Polar metabolites in water from CTAB-degrading membrane biofilm reactors across oxygen, ammonium and CTAB regimes (positive ion mode)

Mixed microbial biofilms were grown on oxygen-supplying membranes, either a composite or a polypropylene type, in medium containing cetyltrimethylammonium bromide (CTAB). CTAB is a quaternary ammonium surfactant that these communities degrade aerobically through oxygenase attack on its alkyl chain and head group. Reactor water was filtered and profiled under four regimes: 160 mg/L CTAB with ammonium at low or high oxygen pressure, 160 mg/L CTAB at high oxygen pressure without added ammonium, and 400 mg/L CTAB at high oxygen pressure. Samples from both membrane types are pooled within each regime.

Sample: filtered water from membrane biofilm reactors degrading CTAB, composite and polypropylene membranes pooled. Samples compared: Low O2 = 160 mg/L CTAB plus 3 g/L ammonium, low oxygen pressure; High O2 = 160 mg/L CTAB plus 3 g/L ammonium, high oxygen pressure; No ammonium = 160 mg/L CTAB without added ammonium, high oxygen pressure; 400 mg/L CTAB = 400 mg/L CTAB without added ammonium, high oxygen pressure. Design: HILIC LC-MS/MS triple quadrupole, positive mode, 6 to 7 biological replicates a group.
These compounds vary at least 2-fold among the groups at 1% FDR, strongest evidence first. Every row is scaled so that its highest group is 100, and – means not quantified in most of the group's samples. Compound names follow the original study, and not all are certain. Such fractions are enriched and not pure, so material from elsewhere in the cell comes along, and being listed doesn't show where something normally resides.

* Choline; Low O2 = 100, High O2 = 55, No ammonium = 15, 400 mg/L CTAB = 19
* Imidazole; Low O2 = 92, High O2 = 100, No ammonium = 39, 400 mg/L CTAB = 8
* Alloisoleucine or Leucine or Norleucine; Low O2 = 100, High O2 = 32, No ammonium = 35, 400 mg/L CTAB = 24
* Isoleucine; Low O2 = 100, High O2 = 32, No ammonium = 34, 400 mg/L CTAB = 25
* Phenylalanine; Low O2 = 100, High O2 = 42, No ammonium = 38, 400 mg/L CTAB = 26
* Valine; Low O2 = 100, High O2 = 31, No ammonium = 91, 400 mg/L CTAB = 57
* Glutamic acid; Low O2 = 100, High O2 = 61, No ammonium = 46, 400 mg/L CTAB = 27
* Glutamine; Low O2 = 100, High O2 = 60, No ammonium = 41, 400 mg/L CTAB = 32
* Tyrosine; Low O2 = 100, High O2 = 44, No ammonium = 49, 400 mg/L CTAB = 35

Branched-chain and aromatic amino acids, glutamate and glutamine are highest in water from the low-oxygen reactors, and most are lower under the other three regimes. Valine is an exception: it stays high without added ammonium. Choline, a trimethylammonium compound like the CTAB head group, is also highest under low oxygen and falls sharply in the two regimes without added ammonium. The replicates within each regime are repeated samples from only two reactors, one per membrane type, not independent reactors.